== Protein levels across the central muscle, muscle-tendon junction and tendon of the mouse soleus [1-218 of 874] ==

Mouse soleus muscles were cut by hand into three parts: the central muscle belly, the myotendinous junction where muscle fibres attach to tendon, and the tendon itself. Each part was ground and lysed, and its proteins were measured by label-free data-independent mass spectrometry. The junction transmits contractile force from muscle fibres into the collagen-rich tendon. Moving from muscle to tendon, the tissue shifts from contractile, mitochondria-rich fibres to a fibroblast-populated extracellular matrix.

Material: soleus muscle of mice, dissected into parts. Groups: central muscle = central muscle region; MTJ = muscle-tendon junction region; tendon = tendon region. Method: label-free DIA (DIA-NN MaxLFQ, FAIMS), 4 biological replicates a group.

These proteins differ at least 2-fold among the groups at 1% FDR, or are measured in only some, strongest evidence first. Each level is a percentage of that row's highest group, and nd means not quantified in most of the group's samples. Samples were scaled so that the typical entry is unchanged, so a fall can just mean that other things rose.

Nt5e: central muscle = <1, MTJ = 3, tendon = 100; Col12a1: central muscle = 4, MTJ = 17, tendon = 100; Comp: central muscle = 1, MTJ = 10, tendon = 100; Prelp: central muscle = 3, MTJ = 20, tendon = 100; Anpep: central muscle = 4, MTJ = 11, tendon = 100; Fasn: central muscle = 1, MTJ = 6, tendon = 100; Fmod: central muscle = 2, MTJ = 7, tendon = 100; Cilp2: central muscle = 2, MTJ = 19, tendon = 100; Bgn: central muscle = 4, MTJ = 15, tendon = 100; Aoc3: central muscle = 3, MTJ = 7, tendon = 100; Gnb2: central muscle = 2, MTJ = 8, tendon = 100; Thbs1: central muscle = 3, MTJ = 13, tendon = 100; Nadk2: central muscle = 100, MTJ = 20, tendon = 1; Pcolce: central muscle = 5, MTJ = 19, tendon = 100; Lgals3: central muscle = 4, MTJ = 9, tendon = 100; Myof: central muscle = 5, MTJ = 14, tendon = 100; Ces1d: central muscle = 4, MTJ = 10, tendon = 100; Mcpt4: central muscle = 5, MTJ = 13, tendon = 100; Col14a1: central muscle = 7, MTJ = 10, tendon = 100; Nucb2: central muscle = 6, MTJ = 13, tendon = 100.
Anxa2: central muscle = 8, MTJ = 14, tendon = 100; Acaca: central muscle = 5, MTJ = 7, tendon = 100; Ogn: central muscle = 6, MTJ = 31, tendon = 100; Cpq: central muscle = 6, MTJ = 10, tendon = 100; Tgfbi: central muscle = 5, MTJ = 13, tendon = 100; Slc4a1: central muscle = 13, MTJ = 8, tendon = 100; Cltc: central muscle = 12, MTJ = 24, tendon = 100; Dcn: central muscle = 11, MTJ = 20, tendon = 100; Acly: central muscle = 6, MTJ = 10, tendon = 100; Rpn2: central muscle = 7, MTJ = 17, tendon = 100; Por: central muscle = 12, MTJ = 12, tendon = 100; Mpc1: central muscle = 100, MTJ = 42, tendon = 9; Nup85: central muscle = 100, MTJ = 95, tendon = 12; Thbs4: central muscle = 9, MTJ = 18, tendon = 100; Rras: central muscle = 9, MTJ = 16, tendon = 100; Fn1: central muscle = 13, MTJ = 18, tendon = 100; Arpp19: central muscle = 100, MTJ = 81, tendon = 6; Eef1a1: central muscle = 12, MTJ = 25, tendon = 100; Fgg: central muscle = 13, MTJ = 8, tendon = 100; Cox5b: central muscle = 100, MTJ = 61, tendon = 10.
Rcn3: central muscle = 10, MTJ = 36, tendon = 100; Pc: central muscle = 12, MTJ = 14, tendon = 100; Iqgap1: central muscle = 16, MTJ = 26, tendon = 100; Glul: central muscle = 20, MTJ = 16, tendon = 100; Aspn: central muscle = 11, MTJ = 24, tendon = 100; Ndufa10: central muscle = 94, MTJ = 100, tendon = 5; Serpind1: central muscle = 10, MTJ = 12, tendon = 100; C3: central muscle = 23, MTJ = 16, tendon = 100; Tuba1b/Tuba1a/Tuba1c: central muscle = 10, MTJ = 23, tendon = 100; Clu: central muscle = 13, MTJ = 19, tendon = 100; Tmed4: central muscle = 9, MTJ = 28, tendon = 100; Sult1a1: central muscle = 12, MTJ = 12, tendon = 100; G6pdx: central muscle = 11, MTJ = 13, tendon = 100; Anxa1: central muscle = 14, MTJ = 33, tendon = 100; Casq1: central muscle = 9, MTJ = 17, tendon = 100; Itih1: central muscle = 9, MTJ = 21, tendon = 100; Pls3: central muscle = 13, MTJ = 24, tendon = 100; Pdlim1: central muscle = 100, MTJ = 82, tendon = 14; Glipr2: central muscle = 11, MTJ = 23, tendon = 100; Cma1: central muscle = 10, MTJ = 22, tendon = 100.
Itgam: central muscle = 11, MTJ = 28, tendon = 100; Chtop: central muscle = 100, MTJ = 95, tendon = 17; Kera: central muscle = 12, MTJ = 60, tendon = 100; Smtnl1: central muscle = 100, MTJ = 75, tendon = 15; Myo1d: central muscle = 9, MTJ = 29, tendon = 100; Cpa3: central muscle = 10, MTJ = 22, tendon = 100; F13a1: central muscle = 13, MTJ = 14, tendon = 100; Ckap4: central muscle = 13, MTJ = 35, tendon = 100; Cox6c: central muscle = 100, MTJ = 98, tendon = 11; Ralb: central muscle = 13, MTJ = 37, tendon = 100; Ssr4: central muscle = 14, MTJ = 21, tendon = 100; Col1a1: central muscle = 11, MTJ = 33, tendon = 100; Pdcd10: central muscle = 13, MTJ = 26, tendon = 100; Cavin4: central muscle = 100, MTJ = 99, tendon = 12; Emilin2: central muscle = 16, MTJ = 21, tendon = 100; Tpm1: central muscle = 100, MTJ = 55, tendon = 14; Col6a6: central muscle = 17, MTJ = 18, tendon = 100; Ddost: central muscle = 10, MTJ = 15, tendon = 100; Cap1: central muscle = 16, MTJ = 28, tendon = 100; Rap2b: central muscle = 14, MTJ = 23, tendon = 100.
Cmc2: central muscle = 100, MTJ = 69, tendon = 15; Stom: central muscle = 15, MTJ = 21, tendon = 100; Ndufa7: central muscle = 100, MTJ = 87, tendon = 16; Ap2a2: central muscle = 21, MTJ = 31, tendon = 100; Ctsa: central muscle = 15, MTJ = 27, tendon = 100; Flna: central muscle = 21, MTJ = 29, tendon = 100; Serpina1d: central muscle = 40, MTJ = 14, tendon = 100; Ssr1: central muscle = 12, MTJ = 13, tendon = 100; Uqcrfs1: central muscle = 17, MTJ = 17, tendon = 100; Serpinc1: central muscle = 26, MTJ = 17, tendon = 100; Gsto1: central muscle = 100, MTJ = 87, tendon = 14; Ephx1: central muscle = 16, MTJ = 38, tendon = 100; Kng1: central muscle = 27, MTJ = 14, tendon = 100; Otud6b: central muscle = 100, MTJ = 80, tendon = 14; Inhca: central muscle = 50, MTJ = 17, tendon = 100; Msrb3: central muscle = 100, MTJ = 75, tendon = 14; Hsd17b11: central muscle = 14, MTJ = 22, tendon = 100; Macrod1: central muscle = 100, MTJ = 76, tendon = 14; Serpinf1: central muscle = 16, MTJ = 40, tendon = 100; Asah1: central muscle = 6, MTJ = 38, tendon = 100.
Itih2: central muscle = 16, MTJ = 16, tendon = 100; Rrbp1: central muscle = 17, MTJ = 32, tendon = 100; Naa50: central muscle = 100, MTJ = 83, tendon = 15; Dpysl3: central muscle = 21, MTJ = 35, tendon = 100; Gpx1: central muscle = 23, MTJ = 17, tendon = 100; Sptbn1: central muscle = 21, MTJ = 33, tendon = 100; Gsn: central muscle = 21, MTJ = 22, tendon = 100; Mxra7: central muscle = 17, MTJ = 37, tendon = 100; Pgrmc1: central muscle = 20, MTJ = 26, tendon = 100; Serpina1e: central muscle = 21, MTJ = 14, tendon = 100; Mrps5: central muscle = 100, MTJ = 67, tendon = 16; Scpep1: central muscle = 13, MTJ = 34, tendon = 100; Mug1: central muscle = 26, MTJ = 20, tendon = 100; Mmab: central muscle = 100, MTJ = 83, tendon = 17; Prkcsh: central muscle = 23, MTJ = 28, tendon = 100; Cyb5r1: central muscle = 100, MTJ = 88, tendon = 18; Asrgl1: central muscle = 100, MTJ = 62, tendon = 15; Ahctf1: central muscle = 23, MTJ = 16, tendon = 100; Suclg1: central muscle = 100, MTJ = 75, tendon = 20; Samhd1: central muscle = 21, MTJ = 38, tendon = 100.
Scfd1: central muscle = 100, MTJ = 56, tendon = 9; Trim16: central muscle = 7, MTJ = 7, tendon = 100; Mlec: central muscle = 19, MTJ = 24, tendon = 100; Htra1: central muscle = 10, MTJ = 27, tendon = 100; Pzp: central muscle = 36, MTJ = 21, tendon = 100; Spta1: central muscle = 24, MTJ = 14, tendon = 100; Rbbp4: central muscle = 23, MTJ = 33, tendon = 100; Manf: central muscle = 18, MTJ = 21, tendon = 100; Fahd1: central muscle = 100, MTJ = 80, tendon = 18; Septin8: central muscle = 21, MTJ = 28, tendon = 100; Mrpl47: central muscle = 100, MTJ = 68, tendon = 15; Serping1: central muscle = 20, MTJ = 17, tendon = 100; Serpina1b: central muscle = 32, MTJ = 22, tendon = 100; Stac3: central muscle = 100, MTJ = 91, tendon = 16; Rpl36: central muscle = 100, MTJ = 61, tendon = 16; Mustn1: central muscle = 100, MTJ = 63, tendon = 13; Uqcrb: central muscle = 100, MTJ = 69, tendon = 17; Lima1: central muscle = 18, MTJ = 37, tendon = 100; Me1: central muscle = 19, MTJ = 22, tendon = 100; Hk1: central muscle = 20, MTJ = 35, tendon = 100.
Vim: central muscle = 20, MTJ = 27, tendon = 100; Ank1: central muscle = 24, MTJ = 15, tendon = 100; Vat1: central muscle = 21, MTJ = 36, tendon = 100; Sod3: central muscle = 19, MTJ = 29, tendon = 100; Apoc1: central muscle = 36, MTJ = 19, tendon = 100; Arf3/Arf1: central muscle = 16, MTJ = 25, tendon = 100; Ktn1: central muscle = 100, MTJ = 88, tendon = 27; Cbr2: central muscle = 19, MTJ = 33, tendon = 100; Serpina3k: central muscle = 31, MTJ = 17, tendon = 100; Gc: central muscle = 44, MTJ = 18, tendon = 100; H2-D1: central muscle = 19, MTJ = 23, tendon = 100; Farsb: central muscle = 94, MTJ = 100, tendon = 16; Rab35: central muscle = 22, MTJ = 27, tendon = 100; Hras: central muscle = 16, MTJ = 21, tendon = 100; Esyt1: central muscle = 19, MTJ = 26, tendon = 100; S100a13: central muscle = 20, MTJ = 35, tendon = 100; Plg: central muscle = 26, MTJ = 23, tendon = 100; Gga1: central muscle = 100, MTJ = 94, tendon = 22; Mecom: central muscle = 100, MTJ = 89, tendon = 16; Txn2: central muscle = 100, MTJ = 73, tendon = 21.
Anxa5: central muscle = 23, MTJ = 36, tendon = 100; S100a11: central muscle = 21, MTJ = 48, tendon = 100; Palm: central muscle = 18, MTJ = 38, tendon = 100; Gnas: central muscle = 22, MTJ = 30, tendon = 100; Coro1a: central muscle = 15, MTJ = 13, tendon = 100; Ndufa3: central muscle = 94, MTJ = 100, tendon = 17; Myo1c: central muscle = 23, MTJ = 32, tendon = 100; Cacnb1: central muscle = 100, MTJ = 64, tendon = 16; Sh3gl1: central muscle = 23, MTJ = 46, tendon = 100; Prpf8: central muscle = 18, MTJ = 30, tendon = 100; Ndufa13: central muscle = 100, MTJ = 70, tendon = 19; Ndufs1: central muscle = 100, MTJ = 83, tendon = 23; Atp5pf: central muscle = 100, MTJ = 45, tendon = 20; Sqor: central muscle = 10, MTJ = 16, tendon = 100; Ckb: central muscle = 25, MTJ = 28, tendon = 100; Mcee: central muscle = 100, MTJ = 74, tendon = 23; Ces1c: central muscle = 23, MTJ = 16, tendon = 100; P01864 (Ig gamma-2A chain C region secreted form): central muscle = 24, MTJ = 22, tendon = 100; Pdia4: central muscle = 22, MTJ = 36, tendon = 100; Add3: central muscle = 21, MTJ = 30, tendon = 100.
Aarsd1: central muscle = 84, MTJ = 100, tendon = 15; Asph: central muscle = 22, MTJ = 49, tendon = 100; Sec11a: central muscle = 22, MTJ = 33, tendon = 100; Itgav: central muscle = 19, MTJ = 26, tendon = 100; Col6a1: central muscle = 17, MTJ = 28, tendon = 100; Blvrb: central muscle = 30, MTJ = 19, tendon = 100; Naga: central muscle = 20, MTJ = 34, tendon = 100; P03987 (Ig gamma-3 chain C region): central muscle = 31, MTJ = 21, tendon = 100; Ighm: central muscle = 27, MTJ = 17, tendon = 100; Hsp90b1: central muscle = 24, MTJ = 36, tendon = 100; Lrrc59: central muscle = 20, MTJ = 26, tendon = 100; Znf512: central muscle = 20, MTJ = 37, tendon = 100; Ambp: central muscle = 30, MTJ = 16, tendon = 100; Cd34: central muscle = 23, MTJ = 36, tendon = 100; Cs: central muscle = 100, MTJ = 77, tendon = 22; Hspb8: central muscle = 100, MTJ = 90, tendon = 19; Atox1: central muscle = 100, MTJ = 89, tendon = 18; Apoa4: central muscle = 40, MTJ = 21, tendon = 100; Cdk5: central muscle = 100, MTJ = 91, tendon = 24; Ndufa6: central muscle = 100, MTJ = 84, tendon = 25.
Sec31a: central muscle = 19, MTJ = 34, tendon = 100; Synpo2: central muscle = 100, MTJ = 77, tendon = 21; Fmo2: central muscle = 17, MTJ = 26, tendon = 100; Rab12: central muscle = 91, MTJ = 100, tendon = 18; Ifi204: central muscle = 23, MTJ = 23, tendon = 100; Dbn1: central muscle = 21, MTJ = 24, tendon = 100; Ik: central muscle = 26, MTJ = 16, tendon = 100; Fmo1: central muscle = 12, MTJ = 26, tendon = 100; Myl1: central muscle = 100, MTJ = 65, tendon = 22; Cfh: central muscle = 20, MTJ = 19, tendon = 100; Eftud2: central muscle = 22, MTJ = 44, tendon = 100; Cmya5: central muscle = 100, MTJ = 85, tendon = 23; Rap1b: central muscle = 20, MTJ = 38, tendon = 100; Ndufs4: central muscle = 100, MTJ = 63, tendon = 21; Ehd1: central muscle = 27, MTJ = 36, tendon = 100; Myoc: central muscle = 24, MTJ = 34, tendon = 100; Pgp: central muscle = 100, MTJ = 95, tendon = 23; Tubb2a/Tubb2b: central muscle = 17, MTJ = 44, tendon = 100.

Classic tendon matrix proteins, including cartilage oligomeric matrix protein, fibromodulin, prolargin, biglycan, CILP2 and collagen XII, are highest in the tendon part and low in central muscle. Mitochondrial enzymes such as Suclg1 and Nadk2 are highest in muscle. Tendon-region peaks for fatty acid synthase, acetyl-CoA carboxylase, ATP-citrate synthase and Aoc3 may partly reflect adipocytes next to the tendon, and band 3 and mast cell protease 4 point to blood and mast cells in that region.